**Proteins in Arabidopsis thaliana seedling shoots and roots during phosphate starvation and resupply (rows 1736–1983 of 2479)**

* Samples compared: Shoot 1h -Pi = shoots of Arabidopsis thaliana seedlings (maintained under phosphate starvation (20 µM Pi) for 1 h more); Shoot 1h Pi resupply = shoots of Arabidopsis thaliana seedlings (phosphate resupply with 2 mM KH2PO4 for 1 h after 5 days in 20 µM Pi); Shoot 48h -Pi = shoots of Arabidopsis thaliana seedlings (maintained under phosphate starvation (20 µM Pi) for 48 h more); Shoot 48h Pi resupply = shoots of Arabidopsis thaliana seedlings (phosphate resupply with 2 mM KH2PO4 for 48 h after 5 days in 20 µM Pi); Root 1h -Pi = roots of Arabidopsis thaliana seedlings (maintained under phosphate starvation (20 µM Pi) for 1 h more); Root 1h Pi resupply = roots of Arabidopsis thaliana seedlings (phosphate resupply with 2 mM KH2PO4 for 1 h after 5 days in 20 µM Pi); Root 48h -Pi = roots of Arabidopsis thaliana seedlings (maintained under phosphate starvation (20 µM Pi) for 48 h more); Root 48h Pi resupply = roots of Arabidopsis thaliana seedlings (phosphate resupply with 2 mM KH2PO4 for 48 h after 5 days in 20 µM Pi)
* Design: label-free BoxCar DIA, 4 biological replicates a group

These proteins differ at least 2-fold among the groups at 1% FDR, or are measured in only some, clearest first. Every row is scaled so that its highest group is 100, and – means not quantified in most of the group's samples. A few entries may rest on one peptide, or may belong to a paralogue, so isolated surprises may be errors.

Gene	Accession	Protein	Shoot 1h -Pi	Shoot 1h Pi resupply	Shoot 48h -Pi	Shoot 48h Pi resupply	Root 1h -Pi	Root 1h Pi resupply	Root 48h -Pi	Root 48h Pi resupply
At2g37400	AT2G37400	Uncharacterized protein	81	67	100	70	39	31	39	33
TIF4A-3	Q9CAI7	Eukaryotic initiation factor 4A-3	37	41	38	70	91	100	79	96
NAPRT2	Q84WV8	Nicotinate phosphoribosyltransferase 2	84	100	88	66	54	47	49	52
At4g23420	AT4G23420	NAD(P)-binding Rossmann-fold superfamily protein	24	13	31	21	59	81	54	100
SPP	O81062	Signal peptide peptidase	48	40	33	67	72	86	90	100
PLC4	Q944C1	Phosphoinositide phospholipase C 4	–	23	–	17	100	95	68	79
GDPDL3	Q9SZ11	Glycerophosphodiester phosphodiesterase GDPDL3	50	48	51	36	100	78	76	74
At1g23130	AT1G23130	At1g23130/T26J12_10	81	100	71	57	35	64	34	35
At1g07830	AT1G07830	Large ribosomal subunit protein uL29m	41	28	38	51	100	92	56	96
At1g30730	Q9SA88	Berberine bridge enzyme-like 11	25	26	32	33	48	41	72	100
PIN3	Q9S7Z8	Auxin efflux carrier component 3	79	72	87	100	17	17	29	27
CLC-A	P92941	Chloride channel protein CLC-a	56	48	48	46	100	80	91	79
At5g43580	AT5G43580	Uncharacterized protein At5g43580	22	20	43	25	55	49	70	100
MPPalpha2	O04308	Probable mitochondrial-processing peptidase subunit alpha-2, chloroplastic/mitochondrial	46	40	38	34	89	100	89	91
AVT1C	F4IUW3	Amino acid transporter AVT1C	18	21	26	–	100	100	84	79
IDH1	Q8LFC0	Isocitrate dehydrogenase [NAD] regulatory subunit 1, mitochondrial	60	55	59	45	80	76	100	86
ABCG32	O81016	ABC transporter G family member 32	100	–	42	75	19	–	39	38
SPHK2	F2Y4A3	Sphingosine kinase 2	69	62	54	16	66	86	100	79
NTMC2T6.1	Q93XX4	C2 domain-containing protein At1g53590	64	61	54	20	100	78	80	66
At3g03100	Q9M9M9	Probable NADH dehydrogenase [ubiquinone] 1 alpha subcomplex subunit 12	38	44	64	45	76	91	100	99
CYP71B3	O65785	Cytochrome P450 71B3	66	44	75	100	16	19	36	69
RPP2B	Q9SLF7	Large ribosomal subunit protein P2y	33	45	28	100	44	70	48	85
At1g63830	AT1G63830	PLAC8 family protein	31	–	49	–	96	100	87	99
HST1	Q0WP44	Protein HASTY 1	57	30	55	34	97	100	96	95
POQ	Q9LF06	Protein PAL OF QUIRKY	61	63	73	100	35	29	28	35
AT2G46890	AT2G46890	Oxidoreductase	42	42	38	33	92	100	92	72
RPS6B	P51430	Small ribosomal subunit protein eS6y	52	49	43	95	78	100	72	86
AT1G25260.1	AT1G25260.1		27	21	21	39	73	90	66	100
At5g10830	AT5G10830	(thale cress) hypothetical protein	42	68	26	35	71	94	100	96
At5g11770	Q42577	NADH dehydrogenase [ubiquinone] iron-sulfur protein 7, mitochondrial	65	57	63	46	96	94	98	100
AXS1	Q9ZUY6	UDP-D-apiose/UDP-D-xylose synthase 1	25	42	49	50	84	100	88	95
OST3B	Q9SYB5	Probable dolichyl-diphosphooligosaccharide--protein glycosyltransferase subunit 3B	50	43	46	52	100	98	80	85
At3g08610	Q9C9Z5	NADH dehydrogenase [ubiquinone] 1 alpha subcomplex subunit 1	42	29	32	–	98	100	83	81
At3g06035	Q84MC0	Uncharacterized GPI-anchored protein At3g06035	–	–	19	20	84	78	100	58
LTPG5	Q9LJ86	Non-specific lipid transfer protein GPI-anchored 5	33	27	38	13	100	65	42	70
FAS4	Q9C813	ATP-dependent RNA helicase DEAH13	–	–	15	–	70	100	86	89
BSK1	Q944A7	Serine/threonine-protein kinase BSK1	77	87	100	66	33	43	40	27
ADH1	P06525	Alcohol dehydrogenase class-P	42	29	24	29	67	100	55	82
U2AF35A/U2AF35B	Q9S709	Splicing factor U2af small subunit A	57	60	100	37	67	24	39	16
MAP1A	Q9SLN5	Methionine aminopeptidase 1A	37	48	41	51	91	100	75	87
RIN1	Q9FMR9	RuvB-like protein 1	47	38	48	47	96	100	93	77
UTR3/UTR1	Q9M9S6	UDP-galactose/UDP-glucose transporter 3	78	100	82	76	43	44	29	45
HAM2	Q9LXD7	Histone acetyltransferase of the MYST family 2	39	33	33	27	96	100	73	79
AT4G37370.1	AT4G37370.1		87	97	100	74	68	48	24	16
KIN14A	Q9LX99	Kinesin-like protein KIN-14A	64	62	100	80	44	18	42	34
RFS5	Q9FND9	Probable galactinol--sucrose galactosyltransferase 5	49	51	45	47	100	94	98	95
AT1G03230.1	AT1G03230.1		59	51	47	46	100	86	92	92
GDPDL4	Q9FJ62	Glycerophosphodiester phosphodiesterase GDPDL4	67	65	60	41	100	98	93	84
CYP26-2	F4HTT6	Peptidyl-prolyl cis-trans isomerase CYP26-2, chloroplastic	82	85	100	56	23	61	16	23
At3g06530	Q9C8Z4	Uncharacterized protein At3g06530	34	37	33	100	69	70	56	57
CLPR2	Q9XJ36	ATP-dependent Clp protease proteolytic subunit-related protein 2, chloroplastic	100	65	81	44	14	26	18	19
MSI1	O22467	Histone-binding protein MSI1	37	36	31	33	87	79	100	81
At1g54290/At4g27130	Q94JV4	Protein translation factor SUI1 homolog 2	47	50	43	100	33	25	40	54
HPAT1	Q8W4E6	Hydroxyproline O-arabinosyltransferase 1	54	17	42	96	84	86	100	100
EFTS	Q5XF75	Elongation factor Ts, mitochondrial	51	20	46	42	64	100	86	69
ELP4	Q9C778	Elongator complex protein 4	68	29	50	18	76	77	84	100
PNSB1	Q9S9N6	Photosynthetic NDH subunit of subcomplex B 1, chloroplastic	23	100	78	78	–	–	–	–
SYP43	Q9SUJ1	Syntaxin-43	48	44	49	22	83	98	100	83
PXN	O04200	Peroxisomal nicotinamide adenine dinucleotide carrier	44	100	100	70	40	36	27	22
RPL17	Q9M385	Large ribosomal subunit protein bL17c	38	55	28	100	–	–	–	–
GLP1	P92995	Germin-like protein subfamily T member 1	–	10	–	–	47	79	100	73
RALFL34	Q9FHA6	Protein RALF-like 34	93	91	97	100	28	22	33	29
ABCC2	Q42093	ABC transporter C family member 2	44	41	41	36	76	89	100	94
At5g27450	P46086	Mevalonate kinase	45	49	38	50	59	72	81	100
RGGC	Q9LVT8	RGG repeats nuclear RNA binding protein C	53	54	64	100	30	41	79	64
VPS35A	Q7X659	Vacuolar protein sorting-associated protein 35A	57	54	61	46	93	89	97	100
HDT2	Q56WH4	Histone deacetylase HDT2	43	40	40	60	77	100	100	84
FPP6	Q9C698	Filament-like plant protein 6	88	–	57	16	73	92	100	26
At3g51980	AT3G51980	Nucleotide exchange factor Fes1 domain-containing protein	74	57	100	30	37	33	30	35
HIRD11	Q9SLJ2	Dehydrin HIRD11	91	67	100	26	46	33	61	29
RH11	Q8LA13	DEAD-box ATP-dependent RNA helicase 11	53	49	49	58	100	80	83	90
RPP2A	P51407	Large ribosomal subunit protein P2z	44	43	35	100	32	50	40	65
GGT3	Q9M0G0	Glutathione hydrolase 3	53	45	62	32	90	100	93	93
At5g42100	Q9FHX5	Glucan endo-1,3-beta-glucosidase 10	89	95	100	90	50	58	46	46
At3g01930	AT3G01930	Major facilitator superfamily protein	81	82	66	100	44	41	47	53
SUVR2	Q9FNC7	Probable inactive histone-lysine N-methyltransferase SUVR2	–	–	–	–	100	47	56	28
At1g19600	AT1G19600	At1g19600	33	29	27	100	40	23	59	66
At1g14620	AT1G14620	Large ribosomal subunit protein mL46	49	36	38	29	86	85	79	100
PPOX1	Q9LTX3	Pyridoxine/pyridoxamine 5'-phosphate oxidase 1, chloroplastic	86	89	100	78	44	50	47	46
At3g17940	AT3G17940	Aldose 1-epimerase	59	57	58	47	85	100	86	83
HIPL2	Q94F08	HIPL2 protein	28	36	30	15	55	45	100	58
LRX2	O48809	Leucine-rich repeat extensin-like protein 2	22	17	32	15	99	100	65	55
NCA1	Q9M2V1	Protein NCA1	82	64	89	100	42	34	32	51
At1g30680	B5X582	Twinkle homolog protein, chloroplastic/mitochondrial	34	42	51	100	48	16	33	25
RPL6A	Q9FZ76	Large ribosomal subunit protein eL6z	53	58	50	100	83	89	84	97
CSN2	Q8W207	COP9 signalosome complex subunit 2	47	52	50	42	100	97	89	82
NFD5	Q8LEZ4	Small ribosomal subunit protein mS77 (rPPR2)	43	44	40	49	100	90	91	93
GGH3	Q9ZV85	Probable gamma-glutamyl hydrolase 3	76	100	85	67	56	35	48	37
PAP27	Q5MAU8	Probable inactive purple acid phosphatase 27	100	69	90	26	60	28	56	27
SHM7	Q84WV0	Serine hydroxymethyltransferase 7	19	30	30	100	27	36	30	52
RPS3	Q95749	Small ribosomal subunit protein uS3m	27	32	28	33	73	100	91	57
PHB1	O49460	Prohibitin-1, mitochondrial	35	39	46	50	78	99	100	99
INVE	Q9FK88	Alkaline/neutral invertase E, chloroplastic	58	100	93	77	31	43	49	36
AT3G49990.1	AT3G49990.1		39	36	39	100	26	26	39	38
CYP71B7	Q96514	Cytochrome P450 71B7	100	93	56	94	48	42	39	67
PAE8	Q6DBP4	Pectin acetylesterase 8	87	57	100	94	27	18	42	36
At5g20660	AT5G20660	Zn-dependent exopeptidases superfamily protein	50	48	44	33	100	87	77	76
GCD1	Q9LVA9	Small ribosomal subunit protein mS75	47	47	50	52	98	96	100	94
H2B	O23629	Histone H2B.6	73	60	69	37	100	90	90	90
EULS3	Q945P1	Ricin B-like lectin EULS3	29	26	48	24	68	100	65	67
At1g20970	AT1G20970	Calponin-like domain protein	29	22	20	21	99	84	90	100
At1g03030	AT1G03030	(thale cress) hypothetical protein	80	75	70	100	25	26	29	24
At5g15980	Q8LPF1	Small ribosomal subunit protein mS81 (rPPR8)	47	36	34	62	78	71	68	100
At2g18400	AT2G18400	Putative ribosomal protein L6	44	46	21	32	70	64	63	100
CYC1-1	Q9LK29	Cytochrome c1 1, heme protein, mitochondrial	56	47	54	42	100	98	90	74
At5g38640	AT5G38640	Translation initiation factor eIF2B subunit delta	62	82	58	100	36	32	42	37
At5g27670	Q94F49	Probable histone H2A.5	55	54	73	25	96	100	85	80
CWINV6	Q8W4S6	Beta-fructofuranosidase, insoluble isoenzyme CWINV6	46	44	36	23	100	82	70	85
COX1	P60620	Cytochrome c oxidase subunit 1	38	42	38	25	79	89	100	69
At2g41380	AT2G41380	(thale cress) hypothetical protein	46	47	65	30	100	90	95	67
PP2A15	Q9LF92	F-box protein PP2-A15	28	–	–	23	100	75	67	71
At1g47820	AT1G47820	(thale cress) hypothetical protein	17	43	33	100	40	77	43	84
At2g33630	AT2G33630	3-beta hydroxysteroid dehydrogenase/isomerase domain-containing protein	43	35	34	37	100	81	81	75
AT3G24160.1	AT3G24160.1		38	35	33	83	90	82	81	100
PATL3	Q56Z59	Patellin-3	56	60	54	48	100	100	94	90
HIR3	Q9SRH6	Hypersensitive-induced response protein 3	86	84	100	39	52	40	60	51
At3g01800	AT3G01800	Ribosome-recycling factor, chloroplastic	75	66	64	100	27	29	33	49
At5g57700	AT5G57700	Sialidase domain-containing protein	60	58	42	42	96	95	80	100
RPS21C	Q3E902	Small ribosomal subunit protein eS21y	20	43	26	36	80	99	66	100
RPL7A	Q9SAI5	Large ribosomal subunit protein uL30z	42	41	32	100	66	78	64	83
At3g45770	Q8LCU7	Enoyl-[acyl-carrier-protein] reductase, mitochondrial	94	94	100	82	38	44	36	43
UBP10/UBP9	Q9ZSB5	Ubiquitin carboxyl-terminal hydrolase 10	25	37	48	44	100	89	91	81
At3g61270	AT3G61270	Glycosyl transferase CAP10 domain-containing protein	–	–	32	–	100	50	66	17
RPS2A/RPS2B	Q8L8Y0	Small ribosomal subunit protein uS5z	49	56	50	97	87	89	83	100
AT5G35730.1	AT5G35730.1		60	100	85	60	35	22	41	36
STR10	Q9SR92	Rhodanese-like domain-containing protein 10	61	100	90	79	–	–	–	29
RPL7C	P60039	Large ribosomal subunit protein uL30x	54	57	45	100	85	76	79	78
GRXC4	Q8LFQ6	Glutaredoxin-C4	51	40	52	62	100	96	100	93
At1g29120	AT1G29120	DUF676 domain-containing protein	100	69	58	42	28	29	27	31
At3g07470	AT3G07470	DUF538 family protein	87	99	98	100	43	44	40	44
ALY3	Q94EH8	THO complex subunit 4C	37	64	24	100	57	51	53	96
UGT76E9	Q9LS21	UDP-glycosyltransferase 76E9	57	45	45	39	100	94	97	92
At1g56110	AT1G56110	Nucleolar protein 56	41	46	37	99	88	100	62	76
PPA6	Q9LXC9	Soluble inorganic pyrophosphatase 6, chloroplastic	100	98	97	60	54	41	44	35
At2g38710	Q9ZVJ2	Uncharacterized protein At2g38710	44	34	51	59	67	88	89	100
ALDH2B4	Q9SU63	Aldehyde dehydrogenase family 2 member B4, mitochondrial	94	86	89	100	57	46	57	63
RH21	P93008	DEAD-box ATP-dependent RNA helicase 21	24	19	48	–	100	68	88	47
UBA2	P92974	Ubiquitin-activating enzyme E1 2	39	47	56	72	100	91	86	91
PHB3	O04331	Prohibitin-3, mitochondrial	42	46	48	61	88	100	79	100
At2g21250	AT2G21250	NAD(P)-linked oxidoreductase superfamily protein	95	89	83	100	48	54	60	51
At1g50575	AT1G50575	(thale cress) hypothetical protein	27	24	22	25	100	59	74	72
PLSP1	Q8H0W1	Chloroplast processing peptidase	47	78	100	74	27	–	25	–
CASP2	Q9CAX3	Casparian strip membrane protein 2	65	88	72	100	33	22	33	34
At2g19940	Q93Z70	Probable N-acetyl-gamma-glutamyl-phosphate reductase, chloroplastic	82	78	100	82	46	50	54	51
AGAL1	Q9FT97	Alpha-galactosidase 1	96	84	100	68	60	62	65	44
GPX6	O48646	Probable phospholipid hydroperoxide glutathione peroxidase 6, mitochondrial	73	65	100	39	40	47	59	44
FC1	P42043	Ferrochelatase-1, chloroplastic/mitochondrial	70	68	84	36	89	96	100	94
PER34	Q9SMU8	Peroxidase 34	80	44	100	69	26	23	51	38
SSL6	Q9SD05	Protein STRICTOSIDINE SYNTHASE-LIKE 6	37	48	50	36	98	89	85	100
CuAOzeta	Q8L866	Amine oxidase [copper-containing] zeta, peroxisomal	55	64	45	61	100	92	75	100
TRI	Q9ZW16	Tropinone reductase homolog At2g29330	56	43	44	27	82	75	65	100
At3g02740	AT3G02740	Peptidase A1 domain-containing protein	100	82	83	33	79	72	60	46
At5g16590	Q9FMD7	Probable inactive receptor kinase At5g16590	59	65	53	47	83	92	100	91
At3g27325	AT3G27325	GPI inositol-deacylase	16	–	94	100	22	26	31	26
At4g29490	AT4G29490	Xaa-Pro dipeptidase	48	38	51	30	88	76	83	100
KIN14E	Q9FHN8	Kinesin-like protein KIN-14E	52	48	43	58	93	100	91	70
GLN1-1	Q56WN1	Glutamine synthetase cytosolic isozyme 1-1	56	50	74	45	97	94	99	100
KTI6	Q0WNE5	Kunitz trypsin inhibitor 6	–	–	–	–	78	52	38	100
PBS1	Q9FE20	Serine/threonine-protein kinase PBS1	46	72	100	79	30	23	29	24
At2g43180	AT2G43180	Phosphoenolpyruvate carboxylase family protein	77	93	100	77	45	37	45	29
LAMP1	Q7Y228	Probable glutamate carboxypeptidase LAMP1	46	–	26	–	100	66	91	80
At3g01790	AT3G01790	At1g01640	40	43	37	34	67	89	100	77
At1g48110	AT1G48110	Uncharacterized protein At1g48110	96	74	86	100	28	37	56	48
At3g61480	AT3G61480	Quinoprotein amine dehydrogenase, beta chain-like RIC1-like guanyl-nucleotide exchange factor	47	54	22	55	75	66	100	53
At3g08943	AT3G08943	ARM repeat superfamily protein	48	56	51	54	94	88	100	96
CPRD49	Q9SRM5	GDSL esterase/lipase CPRD49	81	80	100	66	47	73	20	67
AL6	Q8S8M9	PHD finger protein ALFIN-LIKE 6	100	81	90	80	56	37	45	51
NAP1;2	Q9ZUP3	Nucleosome assembly protein 1;2	79	82	82	100	54	45	55	51
DELTA-OAT	Q9FNK4	Ornithine aminotransferase, mitochondrial	88	76	100	91	47	39	55	55
AT5G44020.1	AT5G44020.1		61	45	44	43	100	87	68	86
MSD1	O81235	Superoxide dismutase [Mn] 1, mitochondrial	40	43	52	36	88	94	86	100
AT2G25160.1	AT2G25160.1		43	49	24	20	93	83	68	100
RPS8A	Q93VG5	Small ribosomal subunit protein eS8z	53	55	48	95	86	92	81	100
At4g30140	Q9SZW7	GDSL esterase/lipase At4g30140	95	100	63	64	57	48	36	35
At3g59490	AT3G59490	Uncharacterized protein	100	91	91	81	34	41	58	47
WNK4	Q9LVL5	Probable serine/threonine-protein kinase WNK4	93	87	100	51	50	43	54	44
PPOX2	Q8S9J1	Protoporphyrinogen oxidase 2, chloroplastic/mitochondrial	98	100	83	92	60	46	58	46
At3g18280	AT3G18280	(thale cress) hypothetical protein	100	54	36	98	27	33	22	44
RKL1	Q9LP77	Probable inactive receptor kinase At1g48480	76	100	77	100	34	40	40	42
AT4G15020.1	AT4G15020.1		50	19	100	33	81	83	56	56
YAK1	Q8RWH3	Dual specificity protein kinase YAK1 homolog	100	78	76	68	22	44	26	27
UEV1D	Q9SVD7	Ubiquitin-conjugating enzyme E2 variant 1D	53	55	45	47	91	100	79	91
CYP18-3	P34790	Peptidyl-prolyl cis-trans isomerase CYP18-3	94	95	100	31	70	87	93	78
GET3C	Q5XF80	ATPase GET3C	49	25	43	54	86	82	88	100
At2g19400	AT2G19400	non-specific serine/threonine protein kinase	35	60	55	19	42	91	100	44
NUDT7	Q9SU14	Nudix hydrolase 7	77	74	100	66	48	44	44	50
At4g12770/AUXI1	Q0WQ57	Auxilin-related protein 2	65	57	100	62	19	22	38	25
RPS11C	P42733	Small ribosomal subunit protein uS17x	49	50	46	83	100	99	86	85
RPS10	Q9LK61	Small ribosomal subunit protein uS10c	26	46	28	100	–	–	–	–
LOX1	Q06327	Linoleate 9S-lipoxygenase 1	69	57	43	45	100	83	81	90
At1g54730	Q3ECP7	Sugar transporter ERD6-like 5	49	42	19	36	100	66	73	69
NUP93A	O22224	Nuclear pore complex protein NUP93A	55	35	61	26	82	100	75	63
RPL8C	Q42064	Large ribosomal subunit protein uL2x	42	38	40	34	89	91	100	99
LACS7	Q8LKS5	Long chain acyl-CoA synthetase 7, peroxisomal	87	90	100	97	56	49	82	58
TUBA1	P11139	Tubulin alpha-1 chain	100	100	61	99	50	42	45	50
JAL33	O04311	Jacalin-related lectin 33	73	55	49	39	66	62	76	100
CYP705A1	Q0WQ07	Cytochrome P450 705A1	52	14	–	–	62	35	61	100
At2g21160	P45434	Translocon-associated protein subunit alpha	44	43	49	46	98	99	87	100
At2g34460	Q8H124	Uncharacterized protein At2g34460, chloroplastic	95	88	100	76	27	46	25	21
At5g19370	Q93WI0	Rhodanese-like/PpiC domain-containing protein 12, chloroplastic	31	76	67	100	49	58	34	23
NOP2A	Q9FG73	25S rRNA (cytosine-C(5))-methyltransferase NOP2A	33	23	–	100	66	91	74	72
At1g30760	Q93ZA3	Monolignol oxidoreductase AtBBE-like 13	46	31	55	36	53	55	76	100
RPL14B	Q9T043	Large ribosomal subunit protein eL14y	44	43	46	66	84	90	86	100
RPS27AB/RPS27AC	P59232	Ubiquitin-ribosomal protein eS31y fusion protein	53	46	61	74	95	93	100	91
ACT8	Q96293	Actin-8	60	64	62	49	87	83	100	86
PLIP3	Q940L4	Phospholipase A1 PLIP3, chloroplastic	74	100	71	19	–	–	–	–
CSY4	P20115	Citrate synthase 4, mitochondrial	54	60	66	44	87	74	100	91
AT5G43100.1	AT5G43100.1		44	34	42	29	99	100	72	77
At1g06900	F4HNU6	Nardilysin-like	35	54	43	51	100	91	71	85
CSP41A	Q9LYA9	Chloroplast stem-loop binding protein of 41 kDa a, chloroplastic	96	91	100	65	20	27	23	29
At2g39725	AT2G39725	(thale cress) hypothetical protein	100	54	88	64	33	22	30	27
At1g21680	AT1G21680	DPP6 N-terminal domain-like protein	79	84	100	67	45	40	47	38
At5g66090	AT5G66090	Cell wall integrity/stress response component	67	83	100	73	45	46	45	43
SYT1	Q9SKR2	Synaptotagmin-1	53	63	49	55	100	91	87	80
At3g49470	Q94JX9	Nascent polypeptide-associated complex subunit alpha-like protein 2	97	90	100	100	44	46	61	45
TBL21	Q9LFT1	Protein trichome birefringence-like 21	–	–	–	–	67	48	70	100
At2g01460	AT2G01460	P-loop containing nucleoside triphosphate hydrolases superfamily protein	–	–	–	–	80	100	85	38
PER51	Q9SZE7	Peroxidase 51	98	100	55	91	21	29	20	21
CYP19-2	Q9SKQ0	Peptidyl-prolyl cis-trans isomerase CYP19-2	96	83	100	44	60	55	69	56
SUS6	Q9FX32	Sucrose synthase 6	50	52	68	35	94	91	100	69
RPS26B	Q8LPJ7	Small ribosomal subunit protein eS26z	46	49	45	82	72	87	90	100
ASA2	P32069	Anthranilate synthase alpha subunit 2, chloroplastic	97	100	94	96	42	49	49	47
At4g09750	AT4G09750	NAD(P)-binding Rossmann-fold superfamily protein	52	44	78	28	89	67	100	80
CAR8	O49303	Protein C2-DOMAIN ABA-RELATED 8	92	89	100	29	48	51	46	27
At1g06650	Q8H1S4	1-aminocyclopropane-1-carboxylate oxidase homolog 3	65	46	83	100	23	22	37	28
At5g56140	Q9FKT4	KH domain-containing protein At5g56140	100	86	55	23	27	33	41	27
VAMP724	O23429	Vesicle-associated membrane protein 724	92	100	71	66	33	39	52	39
UGT76B1	Q9C768	UDP-glycosyltransferase 76B1	56	26	38	26	84	91	70	100
CHS	P13114	Chalcone synthase	66	87	63	28	69	75	100	61
At1g67750	Q9FXD8	Probable pectate lyase 5	98	84	100	47	28	31	37	27
At3g46270	AT3G46270	Malectin-like domain-containing protein	42	46	44	100	79	71	79	73
GLN1-3	Q9LVI8	Glutamine synthetase cytosolic isozyme 1-3	71	43	61	51	92	82	100	99
ABCI21	Q9XF19	ABC transporter I family member 21	37	43	44	31	74	100	90	99
At3g63260	AT3G63260	non-specific serine/threonine protein kinase	85	100	81	56	64	59	65	44
PDIL5-1	Q8GYD1	Protein disulfide-isomerase 5-1	46	50	61	30	100	83	71	88
At1g79720	AT1G79720	(thale cress) hypothetical protein	72	100	49	88	29	54	31	43
At2g25670	AT2G25670	(thale cress) hypothetical protein	33	47	71	100	22	32	29	30
At5g10770	Q8S9J6	Aspartyl protease family protein At5g10770	100	94	67	33	76	66	90	57
SBT3.5	Q9MAP7	Subtilisin-like protease SBT3.5	100	75	93	74	42	36	54	47
At2g47640	AT2G47640	Small nuclear ribonucleoprotein Sm D2	34	29	47	41	100	91	79	92
GSTL3	Q9LZ06	Glutathione S-transferase L3	100	96	84	53	29	54	40	47
RNS1	P42813	Ribonuclease 1	73	65	100	73	35	25	33	35
FTSH4	O80983	ATP-dependent zinc metalloprotease FTSH 4, mitochondrial	33	35	51	58	94	98	88	100
At2g44920	O22160	Thylakoid lumenal 15 kDa protein 1, chloroplastic	55	100	65	62	–	–	–	–
At1g14170	AT1G14170	F7A19.25 protein	48	61	29	55	80	97	96	100
TAT	Q9LVY1	Tyrosine aminotransferase	100	92	98	70	44	42	44	43
RPL28A	O82204	Large ribosomal subunit protein eL28z	27	25	29	100	25	34	34	52
At1g55450	AT1G55450	S-adenosyl-L-methionine-dependent methyltransferases superfamily protein	84	80	78	100	37	37	41	50